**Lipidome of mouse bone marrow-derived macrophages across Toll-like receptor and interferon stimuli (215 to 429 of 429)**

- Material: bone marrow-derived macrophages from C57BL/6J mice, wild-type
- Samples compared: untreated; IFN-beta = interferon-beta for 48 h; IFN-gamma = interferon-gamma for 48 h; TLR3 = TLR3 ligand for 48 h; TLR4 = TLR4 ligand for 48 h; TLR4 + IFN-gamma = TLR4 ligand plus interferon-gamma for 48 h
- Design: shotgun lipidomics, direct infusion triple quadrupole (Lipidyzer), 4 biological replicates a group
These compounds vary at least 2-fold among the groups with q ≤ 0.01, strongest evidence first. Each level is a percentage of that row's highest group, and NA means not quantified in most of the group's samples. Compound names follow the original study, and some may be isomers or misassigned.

metabolite,untreated,IFN-beta,IFN-gamma,TLR3,TLR4,TLR4 + IFN-gamma
TG 16:1_36:7,11,17,19,61,73,100
CE 20:5,14,20,32,100,27,50
TG 18:1_38:2,15,13,31,100,50,63
PE O-18:0/18:2,19,39,34,36,60,100
PC 14:0/14:0,21,31,30,35,100,90
TG 20:2_34:1,14,14,25,100,40,90
TG 12:0_36:2,11,12,12,40,20,100
TG 18:1_37:2,14,13,35,100,53,76
TG 12:0_36:1,9,13,13,49,25,100
TG 20:2_32:1,11,12,23,80,35,100
TG 20:1_36:2,15,13,32,100,50,59
TG 20:1_36:3,11,12,24,100,25,73
TG 18:1_36:2,16,14,31,77,54,100
PC 18:0/16:1,24,35,31,37,100,68
TG 20:1_34:2,16,13,36,88,55,100
PE O-16:0/16:1,26,24,33,14,100,55
TG 20:1_34:1,16,19,33,100,81,89
Cer 18:1;O2/18:0,20,40,31,60,88,100
HexCer 18:1;O2/16:0,26,46,76,37,100,47
CE 18:2,20,24,34,100,32,74
PE O-16:0/18:1,35,42,43,21,100,75
Hex2Cer 16:0,17,36,18,47,100,24
Cer 18:1;O2/26:1,18,26,28,50,60,100
PE 16:0/20:4,23,46,41,34,91,100
TG 18:2_34:2,10,11,23,42,23,100
Cer 18:0;O2/16:0,17,25,32,44,71,100
PE P-16:0/16:0,100,45,56,18,92,49
Cer 18:0;O2/24:0,18,32,28,49,64,100
PC 16:0/22:4,26,46,38,100,57,86
TG 16:1_38:2,18,15,40,89,59,100
PE 18:0/18:2,26,52,45,50,86,100
PC 14:0/18:1,30,47,49,58,100,72
PE P-18:1/16:1,52,32,49,19,100,42
DG 16:0_16:1,25,21,22,19,100,48
Cer 18:0;O2/24:1,22,35,40,66,59,100
DG 18:0_18:1,31,32,20,39,100,52
DG 16:1_18:0,25,20,17,26,100,52
PE P-16:0/18:2,30,31,31,27,100,64
TG 14:1_36:1,14,19,22,75,34,100
Cer 18:1;O2/22:1,23,43,41,74,74,100
PC 16:0/18:1,32,53,45,53,100,84
Cer 18:1;O2/20:0,25,49,39,69,100,100
PC 16:0/16:1,30,41,40,31,100,54
PE 16:0/22:4,25,54,40,44,77,100
PE O-16:0/18:0,31,43,29,21,100,48
PE P-16:0/18:1,37,36,38,24,100,57
PC 18:0/18:1,35,49,41,63,95,100
PE 18:0/16:1,24,29,36,26,100,61
PE 18:0/14:1,16,20,30,24,100,48
PE 14:0/18:1,30,34,40,24,100,76
PE P-16:0/18:0,37,37,35,25,100,56
DG 16:0_18:1,30,29,24,32,100,47
PE P-14:0/18:1,27,29,30,21,100,45
HexCer with a 24:0 acyl chain,33,66,68,55,100,67
PE O-16:0/18:2,33,41,40,26,100,86
LPE 18:0,35,42,32,36,100,60
TG 16:1_35:2,17,18,76,93,86,100
PE P-18:0/16:1,41,35,44,25,100,52
PC 16:0/22:5,33,58,39,100,63,90
PE 16:0/18:1,39,42,46,27,95,100
PC 16:0/18:2,36,71,52,76,86,100
HexCer with a 26:0 acyl chain,25,42,57,36,100,71
PE 18:1/16:1,44,45,60,26,100,69
PC 18:0/22:5,31,41,31,100,45,78
PC 16:0/20:4,35,68,48,90,57,100
PE P-18:1/16:0,100,38,82,29,51,28
PE 18:1/14:1,35,43,42,26,100,75
TG 15:0_40:7,19,32,47,95,93,100
PC 18:0/22:4,25,35,26,100,44,72
PC 18:0/20:4,35,53,39,100,42,85
LPE 16:1,43,50,51,25,100,58
PC 18:0/18:2,37,61,48,91,69,100
PE 17:0/20:4,26,58,52,43,68,100
PE O-18:0/16:1,32,38,47,29,100,84
PC 18:0/22:6,30,55,29,96,47,100
PE O-18:0/20:4,29,52,49,58,64,100
PC 17:0/16:1,26,51,48,45,100,83
PC 16:0/14:0,45,52,58,37,75,100
PC 18:0/18:0,36,52,42,68,89,100
PC 18:0/20:1,33,34,35,61,81,100
HexCer with a 24:1 acyl chain,37,65,82,73,100,49
PC 14:0/20:4,28,59,50,100,51,86
CE 20:4,32,38,44,100,39,84
PC 14:0/16:1,34,44,51,37,100,57
PC 17:0/18:1,34,61,53,72,86,100
DG 14:0_18:1,32,25,28,37,100,54
LPE 18:1,62,64,60,35,100,70
HexCer with a 22:0 acyl chain,40,91,67,64,100,49
PE 18:0/22:4,32,64,62,97,83,100
PC 14:0/18:2,34,62,59,95,88,100
PE 16:0/16:0,40,40,56,28,100,61
PE P-16:1/18:1,40,39,41,30,100,65
PE 17:0/16:1,26,43,39,27,100,69
PC 16:0/22:6,31,72,39,92,65,100
Cer 18:0;O2/22:0,26,49,35,72,95,100
PC 16:0/20:1,40,49,52,88,100,90
PC 14:0/20:1,29,46,43,95,100,81
PE 16:0/22:6,27,58,49,57,79,100
PE 16:0/20:3,35,58,43,35,99,100
PE P-18:0/18:2,38,47,42,49,100,87
PE 14:0/20:4,24,36,41,40,77,100
PC 20:0/18:1,35,51,47,78,100,92
FA 20:4,35,41,51,51,100,50
PE P-18:1/18:2,43,37,39,38,100,77
FA 22:5,38,43,58,75,100,71
HexCer 18:1;O2/18:0,40,81,61,51,100,38
LPC 16:1,84,76,80,37,100,59
DG 16:1_18:1,43,30,36,27,100,39
PE 18:1/18:2,56,82,87,39,98,100
PE O-18:0/22:6,29,54,51,71,47,100
PC 18:1/16:1,47,52,67,40,100,43
PE O-18:0/18:1,36,43,47,41,74,100
PE P-18:0/16:0,100,60,100,35,79,59
PE 18:0/16:0,39,43,49,34,100,86
PC 16:0/18:0,44,61,57,71,100,96
HexCer 18:1;O2/20:0,42,90,63,53,100,42
LPE 18:2,38,50,50,36,100,91
PE 18:2/16:1,40,53,61,39,100,80
LPC 18:0,67,66,40,59,91,100
CE 18:3,29,39,38,78,44,100
TG 22:4_36:2,36,47,27,100,26,42
PC 16:0/12:0,34,47,42,48,77,100
PE 18:0/22:6,36,60,62,100,70,91
LPC 16:0,72,74,49,43,100,88
PE O-16:0/20:1,50,52,54,37,100,74
HexCer with a 22:1 acyl chain,49,82,83,62,100,38
TG 20:4_38:4,27,38,46,100,47,99
PE P-16:0/20:1,49,45,45,39,100,50
LPE 17:0,41,51,39,34,100,86
PE 17:0/22:6,32,67,50,59,78,100
PE 18:0/20:4,40,75,74,80,92,100
PE P-18:0/18:0,39,45,46,41,100,85
PE 16:0/14:0,31,40,46,33,100,52
PE 18:1/18:1,82,72,92,39,100,98
TG 18:2_35:2,39,58,62,89,72,100
PE P-18:1/18:1,57,44,57,38,100,69
PC 18:0/20:3,44,61,51,100,52,82
PE 16:0/17:0,29,54,48,31,98,100
PE 18:0/17:0,36,51,52,48,93,100
PC 16:0/20:2,46,66,51,77,70,100
PC 18:1/20:4,51,73,68,100,43,51
PC 15:0/16:1,39,75,73,54,100,93
DG 18:1_20:3,100,74,87,63,34,38
FA 22:6,47,51,63,90,100,84
PC 20:0/16:1,35,39,43,52,100,60
FA 20:1,44,57,52,72,100,74
PC 18:1/20:3,67,85,87,100,49,46
PE 17:0/20:3,34,62,47,46,71,100
PC 15:0/18:1,49,84,85,93,83,100
PC 16:0/18:3,34,58,47,51,81,100
PE P-18:0/18:1,50,46,50,43,100,75
FA 18:1,48,55,53,64,100,68
PC 18:1/22:5,46,54,49,100,49,41
PC 18:1/22:4,35,46,46,100,40,40
FA 24:0,47,70,67,87,100,95
PE 17:0/18:1,43,60,56,40,83,100
PC 16:0/20:3,48,80,57,96,71,100
PC 18:0/20:2,46,51,42,69,60,100
PE 18:0/18:1,44,46,52,57,93,100
PE O-16:0/20:4,41,61,61,62,93,100
PE 16:0/20:2,49,52,49,40,70,100
TG 20:4_36:4,31,50,44,63,57,100
FA 24:1,46,61,59,83,100,72
DG 18:0_22:6,39,53,35,100,79,88
PC 14:0/20:3,37,65,52,100,68,80
PE O-18:0/22:4,37,61,66,90,57,100
LPC 18:1,100,91,76,49,82,59
PC 18:0/14:0,49,59,64,77,80,100
PC 16:0/16:0,73,66,94,47,83,100
FA 15:0,48,79,77,100,82,93
PE O-16:0/22:4,43,83,70,63,71,100
PE 17:0/22:5,35,59,57,56,69,100
PE O-16:0/22:6,39,71,75,74,70,100
PE P-18:0/22:6,39,60,60,100,58,77
DG 16:0_22:5,35,52,47,100,74,83
PC 18:0/12:0,35,60,65,60,91,100
PE 18:0/18:0,45,64,69,77,100,94
DG 18:1_20:1,50,35,39,65,100,41
DG 18:1_22:4,39,52,51,38,100,78
PE 18:2/18:2,41,66,60,52,71,100
DG 16:0_22:6,45,50,38,89,100,97
FA 22:4,48,55,64,75,100,67
PE 18:0/14:0,42,38,57,42,100,69
PC 12:0/18:1,46,65,57,51,92,100
PE P-18:0/20:4,49,65,63,100,85,94
DG 15:0_18:1,46,44,39,47,100,74
PE 18:0/15:0,46,56,62,44,100,91
PE O-18:0/16:0,75,69,88,41,100,78
PE 18:1/20:4,60,88,100,50,86,86
PC 18:0/20:0,41,62,79,100,51,61
PC 18:2/18:2,71,97,86,100,46,56
PE 18:0/18:3,38,61,60,49,91,100
PC 18:1/20:1,50,55,65,80,100,64
PE P-16:0/20:4,49,70,69,79,100,84
DG 18:1_18:1,65,54,49,45,100,49
PE 18:0/20:1,61,49,79,90,93,100
PE O-16:0/20:3,53,61,58,45,100,83
PE P-18:1/20:1,81,53,78,66,100,49
PE P-16:0/18:3,65,56,56,45,100,78
PE 15:0/18:1,66,67,75,39,92,100
PE P-16:0/20:3,54,53,50,49,100,62
LPE 20:4,49,75,100,91,82,100
PE O-18:0/18:0,48,61,65,52,98,100
PE O-16:0/20:2,67,81,71,49,100,86
DG 16:0_20:4,42,74,65,72,69,100
HexCer with a 26:1 acyl chain,47,60,78,51,100,74
PE P-16:0/22:6,49,83,81,100,86,86
FA 20:5,47,61,66,100,95,93
TG 20:5_36:2,65,100,42,82,51,84
PE P-18:0/22:4,50,76,65,100,75,70
PE O-18:0/20:3,46,62,56,60,73,100
PE P-18:1/18:0,74,50,66,46,100,65
PC 18:1/22:6,48,76,55,100,59,61
TG 12:0_24:0,42,80,69,80,100,96
LPC 17:0,59,62,48,54,76,100